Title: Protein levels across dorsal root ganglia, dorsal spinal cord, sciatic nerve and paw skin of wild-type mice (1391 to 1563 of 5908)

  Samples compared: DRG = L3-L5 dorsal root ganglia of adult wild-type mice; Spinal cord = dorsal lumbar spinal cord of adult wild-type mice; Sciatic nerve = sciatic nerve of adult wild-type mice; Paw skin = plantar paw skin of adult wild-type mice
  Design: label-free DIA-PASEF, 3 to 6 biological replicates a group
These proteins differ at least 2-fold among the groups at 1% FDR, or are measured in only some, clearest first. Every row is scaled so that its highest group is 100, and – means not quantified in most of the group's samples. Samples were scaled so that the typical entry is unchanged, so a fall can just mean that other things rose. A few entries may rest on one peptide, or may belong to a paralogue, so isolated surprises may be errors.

  Pla2g7 | DRG = 34, Spinal cord = 100, Sciatic nerve = 30, Paw skin = 15
  Abhd5 | DRG = 13, Spinal cord = 45, Sciatic nerve = 85, Paw skin = 100
  Serpina10 | DRG = 9, Spinal cord = –, Sciatic nerve = 100, Paw skin = 20
  Engase | DRG = 22, Spinal cord = 17, Sciatic nerve = 54, Paw skin = 100
  Amfr | DRG = 40, Spinal cord = 100, Sciatic nerve = –, Paw skin = 16
  Utp18 | DRG = 35, Spinal cord = 12, Sciatic nerve = –, Paw skin = 100
  Sel1l | DRG = 100, Spinal cord = 23, Sciatic nerve = 24, Paw skin = 52
  Arpc1b | DRG = 79, Spinal cord = 20, Sciatic nerve = 100, Paw skin = 62
  Hspa4l | DRG = 42, Spinal cord = 100, Sciatic nerve = 57, Paw skin = 22
  Abhd12 | DRG = 100, Spinal cord = 48, Sciatic nerve = 36, Paw skin = 18
  Cnn1 | DRG = 6, Spinal cord = –, Sciatic nerve = 18, Paw skin = 100
  Mcm7 | DRG = 3, Spinal cord = –, Sciatic nerve = –, Paw skin = 100
  Ftl1 | DRG = 29, Spinal cord = 9, Sciatic nerve = 100, Paw skin = 28
  Lgalsl | DRG = 21, Spinal cord = 55, Sciatic nerve = 15, Paw skin = 100
  Pi16 | DRG = 11, Spinal cord = –, Sciatic nerve = 100, Paw skin = 45
  Ppp1r9b | DRG = 32, Spinal cord = 100, Sciatic nerve = 24, Paw skin = 60
  Rab3b | DRG = 17, Spinal cord = 100, Sciatic nerve = 34, Paw skin = 12
  Prkg1 | DRG = 100, Spinal cord = 22, Sciatic nerve = 83, Paw skin = 23
  Znf207 | DRG = 33, Spinal cord = 16, Sciatic nerve = 19, Paw skin = 100
  Ubr1 | DRG = 100, Spinal cord = 30, Sciatic nerve = 20, Paw skin = –
  Hmga1 | DRG = 64, Spinal cord = 24, Sciatic nerve = 10, Paw skin = 100
  Nrcam | DRG = 27, Spinal cord = 100, Sciatic nerve = 21, Paw skin = –
  Thumpd1 | DRG = 34, Spinal cord = 32, Sciatic nerve = 16, Paw skin = 100
  Glud1 | DRG = 24, Spinal cord = 100, Sciatic nerve = 26, Paw skin = 31
  Mrpl32 | DRG = 9, Spinal cord = 100, Sciatic nerve = –, Paw skin = –
  Cfap54 | DRG = 14, Spinal cord = 100, Sciatic nerve = –, Paw skin = –
  Sdcbp | DRG = 100, Spinal cord = 55, Sciatic nerve = 72, Paw skin = 15
  Aldh1a3 | DRG = 11, Spinal cord = –, Sciatic nerve = 100, Paw skin = 13
  Parp1 | DRG = 60, Spinal cord = 21, Sciatic nerve = 28, Paw skin = 100
  Frmd6 | DRG = 100, Spinal cord = –, Sciatic nerve = 10, Paw skin = 54
  Thbs3 | DRG = 10, Spinal cord = –, Sciatic nerve = 52, Paw skin = 100
  Ngdn | DRG = 9, Spinal cord = 100, Sciatic nerve = –, Paw skin = 28
  Pfdn1 | DRG = 65, Spinal cord = 100, Sciatic nerve = 35, Paw skin = 14
  Gpr107 | DRG = 43, Spinal cord = 16, Sciatic nerve = 100, Paw skin = 76
  Rbm10 | DRG = 20, Spinal cord = 20, Sciatic nerve = 21, Paw skin = 100
  Tor3a | DRG = 37, Spinal cord = –, Sciatic nerve = 11, Paw skin = 100
  Cbln4 | DRG = –, Spinal cord = 14, Sciatic nerve = 27, Paw skin = 100
  Eif1ax | DRG = 100, Spinal cord = 22, Sciatic nerve = 12, Paw skin = 52
  Eif4a2 | DRG = 100, Spinal cord = 46, Sciatic nerve = 22, Paw skin = 38
  H2-K1 | DRG = 100, Spinal cord = 15, Sciatic nerve = 87, Paw skin = 40
  Itih4 | DRG = 43, Spinal cord = 7, Sciatic nerve = 100, Paw skin = 49
  Myo1e | DRG = 27, Spinal cord = 22, Sciatic nerve = 24, Paw skin = 100
  Msn | DRG = 48, Spinal cord = 18, Sciatic nerve = 100, Paw skin = 33
  Bzw1 | DRG = 37, Spinal cord = 21, Sciatic nerve = 21, Paw skin = 100
  Gstz1 | DRG = 25, Spinal cord = 100, Sciatic nerve = 91, Paw skin = 19
  Pdk3 | DRG = 75, Spinal cord = 100, Sciatic nerve = 42, Paw skin = 19
  Ndufb7 | DRG = 33, Spinal cord = 100, Sciatic nerve = 42, Paw skin = 13
  Psme2 | DRG = 38, Spinal cord = 18, Sciatic nerve = 100, Paw skin = 84
  Ttl | DRG = 100, Spinal cord = 31, Sciatic nerve = 82, Paw skin = 20
  Grhpr | DRG = 19, Spinal cord = 100, Sciatic nerve = 47, Paw skin = 41
  Ppt1 | DRG = 100, Spinal cord = 78, Sciatic nerve = 44, Paw skin = 19
  Adgrl1 | DRG = 13, Spinal cord = 100, Sciatic nerve = –, Paw skin = –
  Sdhb | DRG = 41, Spinal cord = 100, Sciatic nerve = 20, Paw skin = 20
  Atp1a2/Atp1a3 | DRG = 47, Spinal cord = 100, Sciatic nerve = 46, Paw skin = 10
  Psmd14 | DRG = 27, Spinal cord = 24, Sciatic nerve = 19, Paw skin = 100
  Ctsz | DRG = 100, Spinal cord = 22, Sciatic nerve = 90, Paw skin = 66
  Fgg | DRG = 42, Spinal cord = 10, Sciatic nerve = 100, Paw skin = 72
  Pmvk | DRG = 53, Spinal cord = 14, Sciatic nerve = 56, Paw skin = 100
  Atp6v1g2 | DRG = 12, Spinal cord = 100, Sciatic nerve = 35, Paw skin = –
  Necab2 | DRG = 12, Spinal cord = 100, Sciatic nerve = –, Paw skin = –
  Ier3ip1 | DRG = 31, Spinal cord = 26, Sciatic nerve = 100, Paw skin = 10
  Synpr | DRG = 13, Spinal cord = 100, Sciatic nerve = –, Paw skin = –
  Tecr | DRG = 100, Spinal cord = 84, Sciatic nerve = 19, Paw skin = 68
  Tap1 | DRG = 100, Spinal cord = 17, Sciatic nerve = 86, Paw skin = 68
  Sorcs1 | DRG = 39, Spinal cord = 15, Sciatic nerve = 100, Paw skin = –
  Dennd10 | DRG = 82, Spinal cord = 100, Sciatic nerve = 20, Paw skin = 83
  Aldh3b2 | DRG = –, Spinal cord = –, Sciatic nerve = 7, Paw skin = 100
  Apoc3 | DRG = 23, Spinal cord = 11, Sciatic nerve = 100, Paw skin = 45
  Wtap | DRG = 32, Spinal cord = 14, Sciatic nerve = 19, Paw skin = 100
  Tpm4 | DRG = 22, Spinal cord = 21, Sciatic nerve = 100, Paw skin = 51
  Vezt | DRG = 100, Spinal cord = 29, Sciatic nerve = 15, Paw skin = –
  Vdac2 | DRG = 36, Spinal cord = 100, Sciatic nerve = 35, Paw skin = 22
  Fkbp8 | DRG = 100, Spinal cord = 50, Sciatic nerve = 24, Paw skin = 24
  Col5a1 | DRG = 9, Spinal cord = –, Sciatic nerve = 78, Paw skin = 100
  Ppcs | DRG = 22, Spinal cord = 26, Sciatic nerve = 100, Paw skin = 25
  Ndufa11 | DRG = 36, Spinal cord = 100, Sciatic nerve = 11, Paw skin = 29
  Ptprs | DRG = 36, Spinal cord = 100, Sciatic nerve = 53, Paw skin = 17
  Flot1 | DRG = 70, Spinal cord = 89, Sciatic nerve = 100, Paw skin = 22
  Micu3 | DRG = 88, Spinal cord = 100, Sciatic nerve = 23, Paw skin = –
  Taf9 | DRG = –, Spinal cord = 8, Sciatic nerve = –, Paw skin = 100
  Dgka | DRG = 19, Spinal cord = 52, Sciatic nerve = 24, Paw skin = 100
  Hpca/Hpcal1 | DRG = 41, Spinal cord = 100, Sciatic nerve = 59, Paw skin = 14
  Smyd2 | DRG = 100, Spinal cord = 51, Sciatic nerve = –, Paw skin = 9
  Akap13 | DRG = 67, Spinal cord = 18, Sciatic nerve = 79, Paw skin = 100
  Rps2 | DRG = 64, Spinal cord = 24, Sciatic nerve = 21, Paw skin = 100
  Tanc2 | DRG = 48, Spinal cord = 100, Sciatic nerve = 21, Paw skin = –
  Sqor | DRG = 34, Spinal cord = 22, Sciatic nerve = 74, Paw skin = 100
  Srsf5 | DRG = 55, Spinal cord = 32, Sciatic nerve = 18, Paw skin = 100
  Rab31 | DRG = 21, Spinal cord = 100, Sciatic nerve = 25, Paw skin = 25
  Usp24 | DRG = 22, Spinal cord = 89, Sciatic nerve = 51, Paw skin = 100
  Atp5po | DRG = 46, Spinal cord = 100, Sciatic nerve = 35, Paw skin = 13
  Ppif | DRG = 19, Spinal cord = 100, Sciatic nerve = 25, Paw skin = 19
  Kcnip3 | DRG = 16, Spinal cord = 100, Sciatic nerve = –, Paw skin = –
  Fabp3 | DRG = 24, Spinal cord = 61, Sciatic nerve = 100, Paw skin = 11
  Cyc1 | DRG = 28, Spinal cord = 100, Sciatic nerve = 20, Paw skin = 17
  Eef1e1 | DRG = 100, Spinal cord = 37, Sciatic nerve = 18, Paw skin = 25
  Tfip11 | DRG = 29, Spinal cord = 19, Sciatic nerve = 17, Paw skin = 100
  Naa50 | DRG = 51, Spinal cord = 40, Sciatic nerve = 20, Paw skin = 100
  Rpl9 | DRG = 100, Spinal cord = 32, Sciatic nerve = 20, Paw skin = 85
  Adcy9 | DRG = 27, Spinal cord = 100, Sciatic nerve = 65, Paw skin = 19
  Rps3 | DRG = 91, Spinal cord = 28, Sciatic nerve = 27, Paw skin = 100
  Cd9 | DRG = 49, Spinal cord = 13, Sciatic nerve = 100, Paw skin = 14
  Ogfod3 | DRG = 100, Spinal cord = 16, Sciatic nerve = 15, Paw skin = 22
  Bcat2 | DRG = 68, Spinal cord = 18, Sciatic nerve = 100, Paw skin = 74
  Ncl | DRG = 48, Spinal cord = 39, Sciatic nerve = 24, Paw skin = 100
  Ndrg2 | DRG = 18, Spinal cord = 100, Sciatic nerve = 18, Paw skin = 16
  Klc2 | DRG = 100, Spinal cord = 89, Sciatic nerve = 93, Paw skin = 20
  Tars1 | DRG = 70, Spinal cord = 100, Sciatic nerve = 25, Paw skin = 58
  Agfg2 | DRG = 100, Spinal cord = 89, Sciatic nerve = 80, Paw skin = 16
  Gatb | DRG = 75, Spinal cord = 100, Sciatic nerve = 21, Paw skin = 20
  Lman2l | DRG = 100, Spinal cord = 56, Sciatic nerve = 28, Paw skin = 14
  Anapc2 | DRG = 100, Spinal cord = 44, Sciatic nerve = 17, Paw skin = 78
  Slc25a23 | DRG = 17, Spinal cord = 100, Sciatic nerve = 19, Paw skin = –
  Ubqln2 | DRG = 100, Spinal cord = 82, Sciatic nerve = 49, Paw skin = 16
  Rftn1 | DRG = 20, Spinal cord = 100, Sciatic nerve = 50, Paw skin = 52
  Pter | DRG = 21, Spinal cord = 26, Sciatic nerve = 100, Paw skin = 29
  Gpt2 | DRG = 100, Spinal cord = 63, Sciatic nerve = 46, Paw skin = 14
  Fxyd1 | DRG = 100, Spinal cord = 76, Sciatic nerve = 99, Paw skin = 9
  Tor1aip1 | DRG = 24, Spinal cord = 100, Sciatic nerve = 24, Paw skin = 27
  Nop2 | DRG = 38, Spinal cord = 19, Sciatic nerve = 17, Paw skin = 100
  Serpina6 | DRG = 25, Spinal cord = 4, Sciatic nerve = 100, Paw skin = 33
  Kcna6 | DRG = 43, Spinal cord = 100, Sciatic nerve = 16, Paw skin = –
  Sardh | DRG = 50, Spinal cord = 100, Sciatic nerve = 100, Paw skin = 23
  Prrg3 | DRG = 100, Spinal cord = –, Sciatic nerve = 14, Paw skin = –
  Rrbp1 | DRG = 25, Spinal cord = 34, Sciatic nerve = 100, Paw skin = 41
  Mta3 | DRG = 19, Spinal cord = 32, Sciatic nerve = –, Paw skin = 100
  Maged1 | DRG = 100, Spinal cord = 42, Sciatic nerve = 82, Paw skin = 19
  Eprs1 | DRG = 100, Spinal cord = 37, Sciatic nerve = 22, Paw skin = 38
  Ndufa2 | DRG = 46, Spinal cord = 100, Sciatic nerve = 46, Paw skin = 9
  Rpl31 | DRG = 84, Spinal cord = 28, Sciatic nerve = 25, Paw skin = 100
  Lpar1 | DRG = 100, Spinal cord = 37, Sciatic nerve = 58, Paw skin = 18
  Lsp1 | DRG = 24, Spinal cord = 15, Sciatic nerve = 56, Paw skin = 100
  Arhgap31 | DRG = 48, Spinal cord = –, Sciatic nerve = 100, Paw skin = 15
  Gabpa | DRG = 38, Spinal cord = 15, Sciatic nerve = 41, Paw skin = 100
  Pabpc1 | DRG = 64, Spinal cord = 35, Sciatic nerve = 24, Paw skin = 100
  Macf1 | DRG = 57, Spinal cord = 100, Sciatic nerve = 27, Paw skin = 90
  Igdcc4 | DRG = 100, Spinal cord = 7, Sciatic nerve = –, Paw skin = –
  Sptb/Sptbn1 | DRG = 55, Spinal cord = 100, Sciatic nerve = 58, Paw skin = 13
  Cadm1 | DRG = 66, Spinal cord = 100, Sciatic nerve = 84, Paw skin = 17
  Oxsm | DRG = 18, Spinal cord = 44, Sciatic nerve = 21, Paw skin = 100
  Ndufa13 | DRG = 36, Spinal cord = 100, Sciatic nerve = 29, Paw skin = 17
  Prnp | DRG = 44, Spinal cord = 100, Sciatic nerve = 86, Paw skin = 18
  Gpc1 | DRG = 20, Spinal cord = 42, Sciatic nerve = 100, Paw skin = 26
  Eif3h | DRG = 73, Spinal cord = 26, Sciatic nerve = 26, Paw skin = 100
  Col6a6 | DRG = 9, Spinal cord = –, Sciatic nerve = 100, Paw skin = 17
  Wdr74 | DRG = 6, Spinal cord = –, Sciatic nerve = –, Paw skin = 100
  Fah | DRG = 36, Spinal cord = 100, Sciatic nerve = 49, Paw skin = 23
  Rras2 | DRG = 40, Spinal cord = 82, Sciatic nerve = 100, Paw skin = 16
  Dab2ip | DRG = 97, Spinal cord = 100, Sciatic nerve = 70, Paw skin = 21
  Actn1/Actn4 | DRG = 43, Spinal cord = 23, Sciatic nerve = 90, Paw skin = 100
  Nceh1 | DRG = 100, Spinal cord = 59, Sciatic nerve = 36, Paw skin = 16
  Ephb4 | DRG = 43, Spinal cord = –, Sciatic nerve = 100, Paw skin = 13
  Ndufs3 | DRG = 33, Spinal cord = 100, Sciatic nerve = 29, Paw skin = 19
  Stat3 | DRG = 56, Spinal cord = 24, Sciatic nerve = 100, Paw skin = 55
  Sdf4 | DRG = 100, Spinal cord = 34, Sciatic nerve = 14, Paw skin = 49
  Agps | DRG = 100, Spinal cord = 72, Sciatic nerve = 66, Paw skin = 20
  Grin1 | DRG = 12, Spinal cord = 100, Sciatic nerve = –, Paw skin = –
  Wdr47 | DRG = 100, Spinal cord = 89, Sciatic nerve = 21, Paw skin = 34
  Lama5 | DRG = 41, Spinal cord = 19, Sciatic nerve = 100, Paw skin = 47
  Ndufv1 | DRG = 40, Spinal cord = 100, Sciatic nerve = 31, Paw skin = 18
  Pex5l | DRG = 22, Spinal cord = 100, Sciatic nerve = 29, Paw skin = –
  Arhgef17 | DRG = 71, Spinal cord = 25, Sciatic nerve = 100, Paw skin = 35
  Steap3 | DRG = 76, Spinal cord = 21, Sciatic nerve = 100, Paw skin = 54
  Ssh3 | DRG = 46, Spinal cord = 7, Sciatic nerve = –, Paw skin = 100
  Atxn2l | DRG = 70, Spinal cord = 35, Sciatic nerve = 21, Paw skin = 100
  Ndufb10 | DRG = 42, Spinal cord = 100, Sciatic nerve = 23, Paw skin = 17
  Xpnpep1 | DRG = 28, Spinal cord = 20, Sciatic nerve = 33, Paw skin = 100
  Rpl17 | DRG = 88, Spinal cord = 21, Sciatic nerve = 25, Paw skin = 100
  Tmem259 | DRG = 100, Spinal cord = 16, Sciatic nerve = –, Paw skin = 9
  Clip3 | DRG = 28, Spinal cord = 21, Sciatic nerve = 100, Paw skin = –
  Rpl5 | DRG = 93, Spinal cord = 29, Sciatic nerve = 21, Paw skin = 100
  Dnm1l | DRG = 84, Spinal cord = 100, Sciatic nerve = 45, Paw skin = 26
  Psd3 | DRG = 33, Spinal cord = 100, Sciatic nerve = 20, Paw skin = –